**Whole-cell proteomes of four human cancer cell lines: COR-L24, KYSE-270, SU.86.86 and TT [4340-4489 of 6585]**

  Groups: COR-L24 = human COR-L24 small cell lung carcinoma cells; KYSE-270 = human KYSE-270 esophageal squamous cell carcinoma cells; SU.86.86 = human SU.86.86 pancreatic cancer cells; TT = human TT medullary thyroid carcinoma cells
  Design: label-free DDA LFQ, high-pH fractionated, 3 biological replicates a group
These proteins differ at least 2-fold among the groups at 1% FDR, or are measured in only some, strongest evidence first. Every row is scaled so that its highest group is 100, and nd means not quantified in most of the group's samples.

  P4HB, Protein disulfide-isomerase [COR-L24 = 49, KYSE-270 = 45, SU.86.86 = 100, TT = 73]
  LPCAT4, Lysophospholipid acyltransferase LPCAT4 [COR-L24 = 36, KYSE-270 = 27, SU.86.86 = 100, TT = 59]
  CDC5L, Cell division cycle 5-like protein [COR-L24 = 69, KYSE-270 = 100, SU.86.86 = 68, TT = 42]
  GSTZ1, Maleylacetoacetate isomerase [COR-L24 = 100, KYSE-270 = 50, SU.86.86 = 25, TT = 97]
  PAGR1, PAXIP1-associated glutamate-rich protein 1 [COR-L24 = 100, KYSE-270 = 32, SU.86.86 = 42, TT = 14]
  SUMO1, Small ubiquitin-related modifier 1 [COR-L24 = 48, KYSE-270 = 42, SU.86.86 = 100, TT = 83]
  GLG1, Golgi apparatus protein 1 [COR-L24 = 41, KYSE-270 = 100, SU.86.86 = 42, TT = 44]
  ITGA9, Integrin alpha-9 [COR-L24 = 100, KYSE-270 = 18, SU.86.86 = nd, TT = nd]
  YBEY, Endoribonuclease YbeY [COR-L24 = 100, KYSE-270 = 37, SU.86.86 = 57, TT = 25]
  ROCK2, Rho-associated protein kinase 2 [COR-L24 = 66, KYSE-270 = 59, SU.86.86 = 44, TT = 100]
  TTC21B, Tetratricopeptide repeat protein 21B [COR-L24 = 100, KYSE-270 = 29, SU.86.86 = nd, TT = 23]
  DTNB, Dystrobrevin beta [COR-L24 = 47, KYSE-270 = 100, SU.86.86 = 32, TT = 66]
  DNAJC8, DnaJ homolog subfamily C member 8 [COR-L24 = 39, KYSE-270 = 97, SU.86.86 = 100, TT = 62]
  MRPL33, Large ribosomal subunit protein bL33m [COR-L24 = 33, KYSE-270 = 93, SU.86.86 = 66, TT = 100]
  ACSL4, Long-chain-fatty-acid--CoA ligase 4 [COR-L24 = 100, KYSE-270 = 71, SU.86.86 = 74, TT = 39]
  LLGL2, LLGL scribble cell polarity complex component 2 [COR-L24 = 33, KYSE-270 = 100, SU.86.86 = 92, TT = 74]
  MMADHC, Cobalamin trafficking protein CblD [COR-L24 = 97, KYSE-270 = 20, SU.86.86 = 100, TT = 16]
  SF3A3, Splicing factor 3A subunit 3 [COR-L24 = 82, KYSE-270 = 100, SU.86.86 = 87, TT = 46]
  CCNL1, Cyclin-L1 [COR-L24 = 65, KYSE-270 = 100, SU.86.86 = 87, TT = 26]
  UQCC2, Ubiquinol-cytochrome c reductase complex assembly factor 2 [COR-L24 = 31, KYSE-270 = 100, SU.86.86 = 79, TT = 42]
  NRDE2, Nuclear exosome regulator NRDE2 [COR-L24 = 62, KYSE-270 = 100, SU.86.86 = 82, TT = 34]
  PRDX3, Thioredoxin-dependent peroxide reductase, mitochondrial [COR-L24 = 57, KYSE-270 = 65, SU.86.86 = 41, TT = 100]
  DDAH1, N(G),N(G)-dimethylarginine dimethylaminohydrolase 1 [COR-L24 = 100, KYSE-270 = 49, SU.86.86 = 36, TT = 43]
  RNF14, E3 ubiquitin-protein ligase RNF14 [COR-L24 = 59, KYSE-270 = 35, SU.86.86 = 12, TT = 100]
  MCM5, DNA replication licensing factor MCM5 [COR-L24 = 76, KYSE-270 = 100, SU.86.86 = 74, TT = 42]
  CSDE1, Cold shock domain-containing protein E1 [COR-L24 = 58, KYSE-270 = 100, SU.86.86 = 67, TT = 44]
  MLPH, Melanophilin [COR-L24 = nd, KYSE-270 = nd, SU.86.86 = 100, TT = 31]
  RPA3, Replication protein A 14 kDa subunit [COR-L24 = 100, KYSE-270 = 43, SU.86.86 = 35, TT = 30]
  TSPAN14, Tetraspanin-14 [COR-L24 = 100, KYSE-270 = 42, SU.86.86 = 85, TT = nd]
  PGM1, Phosphoglucomutase-1 [COR-L24 = 100, KYSE-270 = 69, SU.86.86 = 42, TT = 49]
  HDGF, Hepatoma-derived growth factor [COR-L24 = 70, KYSE-270 = 42, SU.86.86 = 100, TT = 99]
  LEPROT, Leptin receptor gene-related protein [COR-L24 = 48, KYSE-270 = 100, SU.86.86 = 58, TT = 26]
  ADAM22, Disintegrin and metalloproteinase domain-containing protein 22 [COR-L24 = 23, KYSE-270 = nd, SU.86.86 = nd, TT = 100]
  BNIP1, Vesicle transport protein SEC20 [COR-L24 = 30, KYSE-270 = 51, SU.86.86 = 45, TT = 100]
  RAB1B, Ras-related protein Rab-1B [COR-L24 = 46, KYSE-270 = 32, SU.86.86 = 76, TT = 100]
  CD9, CD9 antigen [COR-L24 = 36, KYSE-270 = 100, SU.86.86 = 61, TT = 63]
  ATP5MF, ATP synthase F(0) complex subunit f, mitochondrial [COR-L24 = 47, KYSE-270 = 65, SU.86.86 = 28, TT = 100]
  DDX41, Probable ATP-dependent RNA helicase DDX41 [COR-L24 = 41, KYSE-270 = 100, SU.86.86 = 64, TT = 38]
  EPN2, Epsin-2 [COR-L24 = 36, KYSE-270 = 89, SU.86.86 = 100, TT = 39]
  CENPK, Centromere protein K [COR-L24 = 16, KYSE-270 = 100, SU.86.86 = 69, TT = 27]
  RBM26, RNA-binding protein 26 [COR-L24 = 42, KYSE-270 = 98, SU.86.86 = 100, TT = 75]
  THUMPD1, THUMP domain-containing protein 1 [COR-L24 = 37, KYSE-270 = 70, SU.86.86 = 100, TT = 55]
  NHLRC3, NHL repeat-containing protein 3 [COR-L24 = 42, KYSE-270 = 33, SU.86.86 = 100, TT = 76]
  PPP2R5D, Serine/threonine-protein phosphatase 2A 56 kDa regulatory subunit delta isoform [COR-L24 = 100, KYSE-270 = 42, SU.86.86 = 46, TT = 73]
  AP2S1, AP-2 complex subunit sigma [COR-L24 = 100, KYSE-270 = 33, SU.86.86 = 51, TT = 62]
  HSF1, Heat shock factor protein 1 [COR-L24 = 36, KYSE-270 = 67, SU.86.86 = 100, TT = 88]
  PMM2, Phosphomannomutase 2 [COR-L24 = 34, KYSE-270 = 60, SU.86.86 = 75, TT = 100]
  RTEL1, Regulator of telomere elongation helicase 1 [COR-L24 = 100, KYSE-270 = 9, SU.86.86 = 6, TT = nd]
  RSF1, Remodeling and spacing factor 1 [COR-L24 = 39, KYSE-270 = 57, SU.86.86 = 60, TT = 100]
  MBOAT2, Membrane-bound glycerophospholipid O-acyltransferase 2 [COR-L24 = 100, KYSE-270 = 17, SU.86.86 = 71, TT = 80]
  SNRPB, Small nuclear ribonucleoprotein-associated proteins B and B' [COR-L24 = 56, KYSE-270 = 100, SU.86.86 = 80, TT = 38]
  EXPH5, Exophilin-5 [COR-L24 = nd, KYSE-270 = 32, SU.86.86 = 100, TT = 62]
  MED24, Mediator of RNA polymerase II transcription subunit 24 [COR-L24 = 65, KYSE-270 = 100, SU.86.86 = 66, TT = 37]
  ZFPL1, Zinc finger protein-like 1 [COR-L24 = 38, KYSE-270 = 62, SU.86.86 = 100, TT = 72]
  TIMM21, Mitochondrial import inner membrane translocase subunit Tim21 [COR-L24 = 34, KYSE-270 = 52, SU.86.86 = 16, TT = 100]
  HOXB4, Homeobox protein Hox-B4 [COR-L24 = nd, KYSE-270 = nd, SU.86.86 = 100, TT = 31]
  PI4KA, Phosphatidylinositol 4-kinase alpha [COR-L24 = 100, KYSE-270 = 42, SU.86.86 = 63, TT = 41]
  TAB1, TGF-beta-activated kinase 1 and MAP3K7-binding protein 1 [COR-L24 = 100, KYSE-270 = 53, SU.86.86 = 39, TT = 97]
  SH2D3A, SH2 domain-containing protein 3A [COR-L24 = nd, KYSE-270 = 21, SU.86.86 = 100, TT = nd]
  TSEN15, tRNA-splicing endonuclease subunit Sen15 [COR-L24 = 27, KYSE-270 = 64, SU.86.86 = 100, TT = 60]
  NDC80, Kinetochore protein NDC80 homolog [COR-L24 = 100, KYSE-270 = 40, SU.86.86 = 56, TT = 68]
  CASC3, Protein CASC3 [COR-L24 = 100, KYSE-270 = 61, SU.86.86 = 22, TT = 65]
  STRA6, Receptor for retinol uptake STRA6 [COR-L24 = nd, KYSE-270 = nd, SU.86.86 = 100, TT = 27]
  FANCM, Fanconi anemia group M protein [COR-L24 = nd, KYSE-270 = 100, SU.86.86 = 10, TT = nd]
  PPP4R2, Serine/threonine-protein phosphatase 4 regulatory subunit 2 [COR-L24 = 66, KYSE-270 = 33, SU.86.86 = 100, TT = 41]
  GTF2H2C, General transcription factor IIH subunit 2-like protein [COR-L24 = 31, KYSE-270 = 76, SU.86.86 = 100, TT = 36]
  SEC24A, Protein transport protein Sec24A [COR-L24 = 100, KYSE-270 = 36, SU.86.86 = 59, TT = 85]
  GLRX2, Glutaredoxin-2, mitochondrial [COR-L24 = 99, KYSE-270 = 100, SU.86.86 = 10, TT = 60]
  CDKN2AIPNL, CDKN2AIP N-terminal-like protein [COR-L24 = 55, KYSE-270 = 100, SU.86.86 = 89, TT = 27]
  CDK2AP1/CDK2AP2, Cyclin-dependent kinase 2-associated protein 1 [COR-L24 = 100, KYSE-270 = 34, SU.86.86 = 21, TT = 19]
  CACHD1, VWFA and cache domain-containing protein 1 [COR-L24 = 100, KYSE-270 = 30, SU.86.86 = nd, TT = nd]
  CAB39, Calcium-binding protein 39 [COR-L24 = 58, KYSE-270 = 37, SU.86.86 = 100, TT = 88]
  ULK1, Serine/threonine-protein kinase ULK1 [COR-L24 = 100, KYSE-270 = nd, SU.86.86 = nd, TT = 16]
  HNRNPD, Heterogeneous nuclear ribonucleoprotein D0 [COR-L24 = 41, KYSE-270 = 53, SU.86.86 = 100, TT = 47]
  CIAO1, Probable cytosolic iron-sulfur protein assembly protein CIAO1 [COR-L24 = 100, KYSE-270 = 33, SU.86.86 = 51, TT = 75]
  EIF3J, Eukaryotic translation initiation factor 3 subunit J [COR-L24 = 51, KYSE-270 = 44, SU.86.86 = 100, TT = 98]
  MRPL44, Large ribosomal subunit protein mL44 [COR-L24 = 34, KYSE-270 = 100, SU.86.86 = 82, TT = 72]
  TENM3, Teneurin-3 [COR-L24 = 81, KYSE-270 = 100, SU.86.86 = 33, TT = 85]
  MRPL22, Large ribosomal subunit protein uL22m [COR-L24 = 31, KYSE-270 = 100, SU.86.86 = 74, TT = 83]
  ASDURF, ASNSD1 upstream open reading frame protein [COR-L24 = 100, KYSE-270 = 29, SU.86.86 = 48, TT = 72]
  FTSJ1, tRNA (cytidine(32)/guanosine(34)-2'-O)-methyltransferase [COR-L24 = 100, KYSE-270 = 60, SU.86.86 = 40, TT = 17]
  PLA2G15, Lysosomal phospholipase A and acyltransferase [COR-L24 = nd, KYSE-270 = 100, SU.86.86 = 38, TT = 84]
  LARP4, La-related protein 4 [COR-L24 = 33, KYSE-270 = 100, SU.86.86 = 68, TT = 67]
  HNRNPH3, Heterogeneous nuclear ribonucleoprotein H3 [COR-L24 = 41, KYSE-270 = 100, SU.86.86 = 99, TT = 73]
  MLLT10, Protein AF-10 [COR-L24 = 55, KYSE-270 = 100, SU.86.86 = 17, TT = 78]
  ASH1L, Histone-lysine N-methyltransferase ASH1L [COR-L24 = 13, KYSE-270 = 17, SU.86.86 = 14, TT = 100]
  SEH1L, Nucleoporin SEH1 [COR-L24 = 47, KYSE-270 = 100, SU.86.86 = 87, TT = 38]
  SFXN5, Sideroflexin-5 [COR-L24 = 29, KYSE-270 = 59, SU.86.86 = 20, TT = 100]
  RABL6, Rab-like protein 6 [COR-L24 = 100, KYSE-270 = 33, SU.86.86 = 29, TT = 93]
  DNAJC9, DnaJ homolog subfamily C member 9 [COR-L24 = 100, KYSE-270 = 49, SU.86.86 = 39, TT = 53]
  ASB9, Ankyrin repeat and SOCS box protein 9 [COR-L24 = 100, KYSE-270 = nd, SU.86.86 = 22, TT = 24]
  SFRP1, Secreted frizzled-related protein 1 [COR-L24 = nd, KYSE-270 = 100, SU.86.86 = 16, TT = nd]
  INTS13, Integrator complex subunit 13 [COR-L24 = 47, KYSE-270 = 80, SU.86.86 = 100, TT = 40]
  RAB8B, Ras-related protein Rab-8B [COR-L24 = 100, KYSE-270 = 30, SU.86.86 = 53, TT = 33]
  SEPTIN2, Septin-2 [COR-L24 = 46, KYSE-270 = 100, SU.86.86 = 91, TT = 78]
  ZMYM1, Zinc finger MYM-type protein 1 [COR-L24 = 68, KYSE-270 = 100, SU.86.86 = 34, TT = nd]
  NCAPH2, Condensin-2 complex subunit H2 [COR-L24 = 100, KYSE-270 = 39, SU.86.86 = 92, TT = 32]
  LRRC47, Leucine-rich repeat-containing protein 47 [COR-L24 = 69, KYSE-270 = 100, SU.86.86 = 41, TT = 73]
  EIPR1, EARP and GARP complex-interacting protein 1 [COR-L24 = 92, KYSE-270 = 39, SU.86.86 = 41, TT = 100]
  CCNB1, G2/mitotic-specific cyclin-B1 [COR-L24 = 48, KYSE-270 = 45, SU.86.86 = 100, TT = 32]
  FUT4, Alpha-(1,3)-fucosyltransferase 4 [COR-L24 = 100, KYSE-270 = nd, SU.86.86 = 14, TT = nd]
  NT5C, 5'(3')-deoxyribonucleotidase, cytosolic type [COR-L24 = 99, KYSE-270 = 51, SU.86.86 = 24, TT = 100]
  PYURF, Protein preY, mitochondrial [COR-L24 = 13, KYSE-270 = 100, SU.86.86 = 77, TT = 30]
  GAPVD1, GTPase-activating protein and VPS9 domain-containing protein 1 [COR-L24 = 100, KYSE-270 = 53, SU.86.86 = 38, TT = 68]
  GSS, Glutathione synthetase [COR-L24 = 100, KYSE-270 = 40, SU.86.86 = 43, TT = 82]
  POT1, Protection of telomeres protein 1 [COR-L24 = 78, KYSE-270 = 31, SU.86.86 = 22, TT = 100]
  ARHGEF6, Rho guanine nucleotide exchange factor 6 [COR-L24 = 100, KYSE-270 = 16, SU.86.86 = nd, TT = nd]
  RPLP2, Large ribosomal subunit protein P2 [COR-L24 = 37, KYSE-270 = 74, SU.86.86 = 100, TT = 45]
  DNAJB1, DnaJ homolog subfamily B member 1 [COR-L24 = 66, KYSE-270 = 100, SU.86.86 = 41, TT = 47]
  SPTAN1, Spectrin alpha chain, non-erythrocytic 1 [COR-L24 = 48, KYSE-270 = 66, SU.86.86 = 100, TT = 75]
  PAPSS2, Bifunctional 3'-phosphoadenosine 5'-phosphosulfate synthase 2 [COR-L24 = 38, KYSE-270 = 36, SU.86.86 = 100, TT = 69]
  RAB22A, Ras-related protein Rab-22A [COR-L24 = 100, KYSE-270 = 70, SU.86.86 = 88, TT = 37]
  CDC27, Cell division cycle protein 27 homolog [COR-L24 = 58, KYSE-270 = 100, SU.86.86 = 89, TT = 39]
  PDCD7, Programmed cell death protein 7 [COR-L24 = 49, KYSE-270 = 100, SU.86.86 = 18, TT = nd]
  EEF1G, Elongation factor 1-gamma [COR-L24 = 61, KYSE-270 = 45, SU.86.86 = 100, TT = 99]
  TRIM11, E3 ubiquitin-protein ligase TRIM11 [COR-L24 = 18, KYSE-270 = 40, SU.86.86 = 100, TT = 11]
  PRMT9, Protein arginine N-methyltransferase 9 [COR-L24 = 27, KYSE-270 = 100, SU.86.86 = 16, TT = 40]
  HIBCH, 3-hydroxyisobutyryl-CoA hydrolase, mitochondrial [COR-L24 = 37, KYSE-270 = 55, SU.86.86 = 41, TT = 100]
  NFIX, Nuclear factor 1 X-type [COR-L24 = 29, KYSE-270 = 100, SU.86.86 = nd, TT = nd]
  PIGX, GPI alpha-1,4-mannosyltransferase I, stabilizing subunit [COR-L24 = 100, KYSE-270 = 20, SU.86.86 = 24, TT = 55]
  VEZF1, Vascular endothelial zinc finger 1 [COR-L24 = 100, KYSE-270 = 65, SU.86.86 = 45, TT = 29]
  RBM41, RNA-binding protein 41 [COR-L24 = 44, KYSE-270 = 100, SU.86.86 = nd, TT = 21]
  PBK, Lymphokine-activated killer T-cell-originated protein kinase [COR-L24 = 100, KYSE-270 = 35, SU.86.86 = 16, TT = 18]
  LYRM4, LYR motif-containing protein 4 [COR-L24 = 32, KYSE-270 = 100, SU.86.86 = 48, TT = 86]
  RPAIN, RPA-interacting protein [COR-L24 = 100, KYSE-270 = nd, SU.86.86 = 17, TT = 36]
  NCS1, Neuronal calcium sensor 1 [COR-L24 = 100, KYSE-270 = 21, SU.86.86 = nd, TT = 12]
  MAPK1, Mitogen-activated protein kinase 1 [COR-L24 = 88, KYSE-270 = 43, SU.86.86 = 39, TT = 100]
  ZC3H13, Zinc finger CCCH domain-containing protein 13 [COR-L24 = 38, KYSE-270 = 87, SU.86.86 = 100, TT = 55]
  MCAT, Malonyl-CoA-acyl carrier protein transacylase, mitochondrial [COR-L24 = 51, KYSE-270 = 84, SU.86.86 = 100, TT = 35]
  MRPS18A, Large ribosomal subunit protein mL66 [COR-L24 = 28, KYSE-270 = 73, SU.86.86 = 71, TT = 100]
  ISCA2, Iron-sulfur cluster assembly 2 homolog, mitochondrial [COR-L24 = 41, KYSE-270 = 100, SU.86.86 = 34, TT = 74]
  TMEM230, Transmembrane protein 230 [COR-L24 = 64, KYSE-270 = 35, SU.86.86 = 33, TT = 100]
  LIMD1, LIM domain-containing protein 1 [COR-L24 = 100, KYSE-270 = 34, SU.86.86 = 28, TT = 24]
  ZBTB1, Zinc finger and BTB domain-containing protein 1 [COR-L24 = nd, KYSE-270 = 100, SU.86.86 = 24, TT = nd]
  PEX1, Peroxisomal ATPase PEX1 [COR-L24 = 63, KYSE-270 = 35, SU.86.86 = 72, TT = 100]
  PXMP4, Peroxisomal membrane protein 4 [COR-L24 = 100, KYSE-270 = 32, SU.86.86 = 36, TT = 57]
  DDX6, Probable ATP-dependent RNA helicase DDX6 [COR-L24 = 100, KYSE-270 = 41, SU.86.86 = 67, TT = 47]
  EIF2B3, Translation initiation factor eIF2B subunit gamma [COR-L24 = 100, KYSE-270 = 46, SU.86.86 = 37, TT = 54]
  GLO1, Lactoylglutathione lyase [COR-L24 = 100, KYSE-270 = 43, SU.86.86 = 35, TT = 40]
  KCNB2, Potassium voltage-gated channel subfamily B member 2 [COR-L24 = 100, KYSE-270 = nd, SU.86.86 = nd, TT = 25]
  MIX23, Protein MIX23 [COR-L24 = 54, KYSE-270 = 100, SU.86.86 = 77, TT = 29]
  UBE2V1, Ubiquitin-conjugating enzyme E2 variant 1 [COR-L24 = 100, KYSE-270 = 40, SU.86.86 = 50, TT = 96]
  UAP1, UDP-N-acetylhexosamine pyrophosphorylase [COR-L24 = 100, KYSE-270 = 68, SU.86.86 = 69, TT = 38]
  BLOC1S4, Biogenesis of lysosome-related organelles complex 1 subunit 4 [COR-L24 = 69, KYSE-270 = 27, SU.86.86 = nd, TT = 100]
  MRPL20, Large ribosomal subunit protein bL20m [COR-L24 = 28, KYSE-270 = 92, SU.86.86 = 100, TT = 82]
  PHF23, PHD finger protein 23 [COR-L24 = 46, KYSE-270 = 100, SU.86.86 = 86, TT = 37]
  LYSMD3, LysM and putative peptidoglycan-binding domain-containing protein 3 [COR-L24 = 12, KYSE-270 = 100, SU.86.86 = 87, TT = nd]
  DNTTIP1, Deoxynucleotidyltransferase terminal-interacting protein 1 [COR-L24 = 57, KYSE-270 = 100, SU.86.86 = 74, TT = 34]
  NIPSNAP1, Protein NipSnap homolog 1 [COR-L24 = 53, KYSE-270 = 36, SU.86.86 = 63, TT = 100]
  RAB38, Ras-related protein Rab-38 [COR-L24 = nd, KYSE-270 = 29, SU.86.86 = 100, TT = nd]